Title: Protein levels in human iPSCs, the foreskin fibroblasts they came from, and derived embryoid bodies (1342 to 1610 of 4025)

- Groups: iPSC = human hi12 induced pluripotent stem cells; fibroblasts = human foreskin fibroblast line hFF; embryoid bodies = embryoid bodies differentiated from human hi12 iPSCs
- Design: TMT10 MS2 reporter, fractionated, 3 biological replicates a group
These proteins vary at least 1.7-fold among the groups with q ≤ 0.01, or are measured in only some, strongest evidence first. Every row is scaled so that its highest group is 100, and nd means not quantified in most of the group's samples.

gene	protein name	iPSC	fibroblasts	embryoid bodies
CKS2	Cyclin-dependent kinases regulatory subunit 2	100	29	79
PHC2	Polyhomeotic-like protein 2	15	62	100
PITRM1	Presequence protease, mitochondrial	37	100	36
PURA	Transcriptional activator protein Pur-alpha	14	100	24
CTTN	Src substrate cortactin	37	100	35
NAB2	NGFI-A-binding protein 2	30	100	77
KDM3B	Lysine-specific demethylase 3B	77	38	100
POLD3	DNA polymerase delta subunit 3	80	34	100
BRPF3	Bromodomain and PHD finger-containing protein 3	91	29	100
TAGLN	Transgelin	35	100	54
EPM2AIP1	EPM2A-interacting protein 1	27	100	52
TANGO2	Transport and Golgi organization protein 2 homolog	23	100	35
CCPG1	Cell cycle progression protein 1	31	100	32
TNFRSF10A	Tumor necrosis factor receptor superfamily member 10A	100	18	61
ETV1/ETV5/ETV4	ETS translocation variant 1	100	21	62
RAB7A	Ras-related protein Rab-7a	31	100	32
SPNS1	Protein spinster homolog 1	24	100	32
UGT8	2-hydroxyacylsphingosine 1-beta-galactosyltransferase	100	21	29
CCND1	G1/S-specific cyclin-D1	29	100	45
PCLAF	PCNA-associated factor	62	33	100
CCDC22	Coiled-coil domain-containing protein 22	33	100	58
SLC15A4	Solute carrier family 15 member 4	23	100	17
NENF	Neudesin	37	100	31
SLC5A6	Sodium-dependent multivitamin transporter	100	26	64
CDPF1	Cysteine-rich DPF motif domain-containing protein 1	77	19	100
IGSF3	Immunoglobulin superfamily member 3	62	28	100
CENPF	Centromere protein F	79	35	100
HNRNPA0	Heterogeneous nuclear ribonucleoprotein A0	69	35	100
INPP5A	Inositol polyphosphate-5-phosphatase A	34	100	39
HMGCL	Hydroxymethylglutaryl-CoA lyase, mitochondrial	33	100	48
CYSTM1	Cysteine-rich and transmembrane domain-containing protein 1	27	100	25
IRF6	Interferon regulatory factor 6	100	43	27
CCND2	G1/S-specific cyclin-D2	62	24	100
TPM2	Tropomyosin beta chain	29	100	54
TK2	Thymidine kinase 2, mitochondrial	26	100	32
BCAP29	B-cell receptor-associated protein 29	37	100	44
EHMT1	[histone H3]-lysine(9) N-methyltransferase	100	33	97
LPIN1	Phosphatidate phosphatase LPIN1	30	100	34
STX8	Syntaxin-8	34	100	29
VPS35L	VPS35 endosomal protein-sorting factor-like	31	100	38
DDR1	Epithelial discoidin domain-containing receptor 1	100	27	78
ITGB5	Integrin beta-5	100	100	38
LDLR	Low-density lipoprotein receptor	45	100	36
ADK	Adenosine kinase	34	100	38
HGS	Hepatocyte growth factor-regulated tyrosine kinase substrate	38	100	48
TLE3	Transducin-like enhancer protein 3	46	23	100
SIDT2	SID1 transmembrane family member 2	27	100	52
BPTF	Nucleosome-remodeling factor subunit BPTF	100	37	93
TAF1C	TATA box-binding protein-associated factor RNA polymerase I subunit C	98	29	100
ZNF280C	Zinc finger protein 280C	41	29	100
TDRKH	Tudor and KH domain-containing protein	100	29	75
TNIK	TRAF2 and NCK-interacting protein kinase	100	39	41
RNF213	E3 ubiquitin-protein ligase RNF213	50	100	40
FAHD1	Oxaloacetate tautomerase FAHD1, mitochondrial	33	100	43
RELL1	RELT-like protein 1	29	100	46
EGFL7	Epidermal growth factor-like protein 7	71	15	100
STAM2	Signal transducing adapter molecule 2	27	100	26
ATAT1	Alpha-tubulin N-acetyltransferase 1	36	27	100
RAP1A	Ras-related protein Rap-1A	27	100	24
HGSNAT	Heparan-alpha-glucosaminide N-acetyltransferase	nd	100	16
MGAT1	Alpha-1,3-mannosyl-glycoprotein 2-beta-N-acetylglucosaminyltransferase	40	100	36
SOD2	Superoxide dismutase [Mn], mitochondrial	30	100	29
LRRFIP1	Leucine-rich repeat flightless-interacting protein 1	57	100	28
UBE3C	Ubiquitin-protein ligase E3C	39	100	35
MRFAP1	MORF4 family-associated protein 1	100	30	70
ABR	Active breakpoint cluster region-related protein	32	100	75
H2AC21	Histone H2A type 2-B	53	25	100
TGFB1	Transforming growth factor beta-1 proprotein	33	100	82
TRIM25	E3 ubiquitin/ISG15 ligase TRIM25	37	100	24
VKORC1	Vitamin K epoxide reductase complex subunit 1	27	100	29
LGALS3BP	Galectin-3-binding protein	53	32	100
TFB2M	Dimethyladenosine transferase 2, mitochondrial	100	34	66
SSBP4	Single-stranded DNA-binding protein 4	33	100	83
CDC123	Translation initiation factor eIF2 assembly protein	100	33	64
BAG2	BAG family molecular chaperone regulator 2	38	100	41
PLPP3	Phospholipid phosphatase 3	25	100	27
VPS26B	Vacuolar protein sorting-associated protein 26B	34	100	43
GOPC	Golgi-associated PDZ and coiled-coil motif-containing protein	36	100	32
GPSM1	G-protein-signaling modulator 1	30	100	61
LYRM7	Complex III assembly factor LYRM7	58	25	100
SEL1L	Protein sel-1 homolog 1	34	100	30
LIAT1	Protein LIAT1	24	100	54
PRR14L	Protein PRR14L	98	30	100
UBP1	Upstream-binding protein 1	30	100	23
GPT2	Alanine aminotransferase 2	100	38	63
MKI67	Proliferation marker protein Ki-67	100	35	81
POU2F1	POU domain, class 2, transcription factor 1	86	18	100
SMYD4	Protein-lysine N-methyltransferase SMYD4	87	34	100
SMC1B	Structural maintenance of chromosomes protein 1B	100	27	71
IMPDH1	Inosine-5'-monophosphate dehydrogenase 1	36	100	33
PAK1	Serine/threonine-protein kinase PAK 1	100	28	95
TWNK	Twinkle mtDNA helicase	100	26	72
GINS4	DNA replication complex GINS protein SLD5	98	37	100
DSTN	Destrin	35	100	37
FBXL20	F-box/LRR-repeat protein 20	36	100	53
NSD1	Histone-lysine N-methyltransferase, H3 lysine-36 specific	100	39	72
SUMF2	Inactive C-alpha-formylglycine-generating enzyme 2	37	100	51
LARP6	La-related protein 6	24	100	30
PYCARD	Apoptosis-associated speck-like protein containing a CARD	94	100	32
ZKSCAN8	Zinc finger protein with KRAB and SCAN domains 8	61	28	100
RERE	Arginine-glutamic acid dipeptide repeats protein	73	34	100
CD47	Leukocyte surface antigen CD47	33	100	51
PBK	Lymphokine-activated killer T-cell-originated protein kinase	27	100	44
ADAM15	Disintegrin and metalloproteinase domain-containing protein 15	29	100	24
IQGAP2	Ras GTPase-activating-like protein IQGAP2	100	35	86
CBS	Cystathionine beta-synthase	100	39	63
STK38	Serine/threonine-protein kinase 38	34	100	36
KDM2B	Lysine-specific demethylase 2B	100	29	64
LASP1	LIM and SH3 domain protein 1	46	100	37
TES	Testin	43	100	35
KNSTRN	Small kinetochore-associated protein	100	36	68
CERS1	Ceramide synthase 1	47	29	100
POGZ	Pogo transposable element with ZNF domain	87	38	100
CORO1A	Coronin-1A	100	37	43
RAB23	Ras-related protein Rab-23	29	100	39
PABPN1	Polyadenylate-binding protein 2	80	39	100
PHLDA3	Pleckstrin homology-like domain family A member 3	23	100	22
LOXL4	Lysyl oxidase homolog 4	30	100	36
FKBP5	Peptidyl-prolyl cis-trans isomerase FKBP5	81	38	100
PKD2	Polycystin-2	40	100	34
SUV39H2	Histone-lysine N-methyltransferase SUV39H2	90	31	100
CCDC152	Coiled-coil domain-containing protein 152	100	29	100
KIF5A	Kinesin heavy chain isoform 5A	100	35	62
SCP2	Sterol carrier protein 2	41	100	40
RSU1	Ras suppressor protein 1	44	100	38
PLBD1	Phospholipase B-like 1	100	23	68
JAG1	Protein jagged-1	32	38	100
BEND3	BEN domain-containing protein 3	94	26	100
CEP85	Centrosomal protein of 85 kDa	100	37	97
FADS2	Acyl-CoA 6-desaturase	100	33	54
ABRACL	Costars family protein ABRACL	100	35	81
VPS11	Vacuolar protein sorting-associated protein 11 homolog	34	100	40
GTF2I	General transcription factor II-I	88	40	100
CGAS	Cyclic GMP-AMP synthase	100	58	34
SMARCC1	SWI/SNF complex subunit SMARCC1	78	40	100
MDC1	Mediator of DNA damage checkpoint protein 1	68	38	100
NBEAL2	Neurobeachin-like protein 2	100	31	64
ZNF609	Zinc finger protein 609	84	38	100
HMGB3	High mobility group protein B3	93	31	100
RAD18	E3 ubiquitin-protein ligase RAD18	100	38	97
COLGALT1	Procollagen galactosyltransferase 1	29	100	48
HRH1	Histamine H1 receptor	19	100	19
EXTL3	Exostosin-like 3	100	35	76
DGKA	Diacylglycerol kinase alpha	40	100	38
SPDL1	Protein Spindly	97	35	100
CAPN1	Calpain-1 catalytic subunit	44	100	35
BPNT2	Golgi-resident adenosine 3',5'-bisphosphate 3'-phosphatase	34	100	37
ACADVL	Very long-chain specific acyl-CoA dehydrogenase, mitochondrial	29	100	40
MOB3A	MOB kinase activator 3A	25	100	35
ALMS1	Centrosome-associated protein ALMS1	100	31	79
ARPC4	Actin-related protein 2/3 complex subunit 4	39	100	41
FASN	Fatty acid synthase	100	36	69
TONSL	Tonsoku-like protein	86	38	100
SLC25A46	Mitochondrial outer membrane protein SLC25A46	32	100	34
RFC4	Replication factor C subunit 4	76	38	100
ELAC2	Zinc phosphodiesterase ELAC protein 2	100	39	86
EEF2K	Eukaryotic elongation factor 2 kinase	76	100	40
MCM10	Protein MCM10 homolog	100	27	93
CALD1	Caldesmon	35	100	48
ROR1	Inactive tyrosine-protein kinase transmembrane receptor ROR1	100	31	78
TPM4	Tropomyosin alpha-4 chain	32	100	45
SYNJ1	Synaptojanin-1	32	100	42
SRPRA	Signal recognition particle receptor subunit alpha	39	100	42
ARRB2	Beta-arrestin-2	100	25	89
POLR3K	DNA-directed RNA polymerase III subunit RPC10	100	32	94
GTF3C4	General transcription factor 3C polypeptide 4	86	40	100
VAMP3	Vesicle-associated membrane protein 3	28	100	40
MAOA	Amine oxidase [flavin-containing] A	57	32	100
SYDE1	Rho GTPase-activating protein SYDE1	35	100	31
IRAK4	Interleukin-1 receptor-associated kinase 4	35	100	31
PLEKHA4	Pleckstrin homology domain-containing family A member 4	27	100	18
ZNF813	Zinc finger protein 813	100	24	86
AKAP1	A-kinase anchor protein 1, mitochondrial	100	34	41
MORC2	ATPase MORC2	100	39	88
STX4	Syntaxin-4	47	100	35
RIDA	2-iminobutanoate/2-iminopropanoate deaminase	83	39	100
SDCBP	Syntenin-1	22	100	29
MYC	Myc proto-oncogene protein	100	29	28
CXXC5	CXXC-type zinc finger protein 5	64	26	100
ADNP	Activity-dependent neuroprotector homeobox protein	64	35	100
LIMD2	LIM domain-containing protein 2	100	32	100
PDZRN3	E3 ubiquitin-protein ligase PDZRN3	36	100	42
AKIRIN1/AKIRIN2	Akirin-1	93	30	100
ABCC4	ATP-binding cassette sub-family C member 4	32	100	29
CCDC14	Coiled-coil domain-containing protein 14	100	25	58
GNA12	Guanine nucleotide-binding protein subunit alpha-12	42	100	30
SKP2	S-phase kinase-associated protein 2	74	31	100
PREX1	Phosphatidylinositol 3,4,5-trisphosphate-dependent Rac exchanger 1 protein	30	30	100
AFM	Afamin	100	33	28
HEBP2	Heme-binding protein 2	43	100	36
SPATS2L	SPATS2-like protein	100	89	38
NEFL	Neurofilament light polypeptide	50	22	100
JUND	Transcription factor JunD	33	100	86
MCM7	DNA replication licensing factor MCM7	100	38	97
RAD23A	UV excision repair protein RAD23 homolog A	41	100	40
GATM	Glycine amidinotransferase, mitochondrial	100	12	30
ALDOC	Fructose-bisphosphate aldolase C	100	39	51
SNX8	Sorting nexin-8	34	100	34
MRM3	rRNA methyltransferase 3, mitochondrial	100	30	70
ENY2	Transcription and mRNA export factor ENY2	87	27	100
AKAP11	A-kinase anchor protein 11	36	100	42
GLS	Glutaminase kidney isoform, mitochondrial	37	100	34
USP40	Ubiquitin carboxyl-terminal hydrolase 40	18	100	28
ARVCF	Splicing regulator ARVCF	69	35	100
NSD2	Histone-lysine N-methyltransferase NSD2	40	40	100
PLEKHF1	Pleckstrin homology domain-containing family F member 1	60	100	31
PTGR3	Prostaglandin reductase 3	15	100	40
SLC17A5	Sialin	42	100	31
CAP1	Adenylyl cyclase-associated protein 1	39	100	42
STC2	Stanniocalcin-2	49	100	31
LLGL1	Lethal(2) giant larvae protein homolog 1	66	39	100
NFATC4	Nuclear factor of activated T-cells, cytoplasmic 4	26	100	34
SLC2A10	Solute carrier family 2, facilitated glucose transporter member 10	30	100	27
AEBP1	Adipocyte enhancer-binding protein 1	28	100	25
CARS1	Cysteine--tRNA ligase, cytoplasmic	51	100	32
CYBC1	Cytochrome b-245 chaperone 1	31	100	29
MARCKS	Myristoylated alanine-rich C-kinase substrate	20	100	39
ANO6	Anoctamin-6	38	100	39
TRPM4	Transient receptor potential cation channel subfamily M member 4	22	100	24
NT5DC1	5'-nucleotidase domain-containing protein 1	100	34	85
TXNRD1	Thioredoxin reductase 1, cytoplasmic	38	100	45
POLE	DNA polymerase epsilon catalytic subunit A	86	37	100
FOXK1	Forkhead box protein K1	39	100	86
BRWD1	Bromodomain and WD repeat-containing protein 1	100	35	96
PHC1	Polyhomeotic-like protein 1	100	27	59
RASGRP2	RAS guanyl-releasing protein 2	100	31	53
MTMR6	Phosphatidylinositol-3,5-bisphosphate 3-phosphatase MTMR6	39	100	41
DPP9	Dipeptidyl peptidase 9	45	100	38
ORC6	Origin recognition complex subunit 6	85	30	100
FANCD2	Fanconi anemia group D2 protein	100	33	98
MTDH	Protein LYRIC	37	100	39
GDAP1	Ganglioside-induced differentiation-associated protein 1	100	36	48
GPCPD1	Glycerophosphocholine phosphodiesterase GPCPD1	26	100	59
DAAM2	Disheveled-associated activator of morphogenesis 2	21	100	16
GNA11	Guanine nucleotide-binding protein subunit alpha-11	39	100	36
PTEN	Phosphatidylinositol 3,4,5-trisphosphate 3-phosphatase and dual-specificity protein phosphatase PTEN	40	100	33
SMARCA5	SWI/SNF-related matrix-associated actin-dependent regulator of chromatin subfamily A member 5	100	40	96
SERINC3	Serine incorporator 3	31	100	27
CNN1	Calponin-1	41	100	62
VAMP7	Vesicle-associated membrane protein 7	27	100	22
ARPIN	Arpin	34	100	59
MTA1	Metastasis-associated protein MTA1	88	41	100
SLC33A1	Acetyl-coenzyme A transporter 1	37	100	32
CHST10	Carbohydrate sulfotransferase 10	100	28	83
TTYH3	Protein tweety homolog 3	31	100	45
LRBA	Lipopolysaccharide-responsive and beige-like anchor protein	100	42	67
FOXO1	Forkhead box protein O1	100	32	43
SWAP70	Switch-associated protein 70	42	100	44
GTF3C2	General transcription factor 3C polypeptide 2	84	37	100
CHD8	Chromodomain-helicase-DNA-binding protein 8	100	39	87
HSDL1	Inactive hydroxysteroid dehydrogenase-like protein 1	58	31	100
POLA1	DNA polymerase alpha catalytic subunit	93	39	100
CCDC117	Coiled-coil domain-containing protein 117	68	25	100
DHX40	Probable ATP-dependent RNA helicase DHX40	48	28	100
LIG3	DNA ligase 3	91	41	100
WNK2	Serine/threonine-protein kinase WNK2	100	34	71
HSPB8	Heat shock protein beta-8	33	100	45
CLTB	Clathrin light chain B	29	100	36
PRODH	Proline dehydrogenase 1, mitochondrial	95	37	100
VAT1	Synaptic vesicle membrane protein VAT-1 homolog	37	100	43
MAPKAPK2	MAP kinase-activated protein kinase 2	34	100	61
FAM136A	Protein FAM136A	100	38	94
ESYT1	Extended synaptotagmin-1	39	100	51
STK33	Serine/threonine-protein kinase 33	86	32	100
SNTB1	Beta-1-syntrophin	50	100	34
STRBP	Spermatid perinuclear RNA-binding protein	100	33	93
TBRG4	FAST kinase domain-containing protein 4	100	38	61
POLD1	DNA polymerase delta catalytic subunit	80	38	100
CSTB	Cystatin-B	45	100	35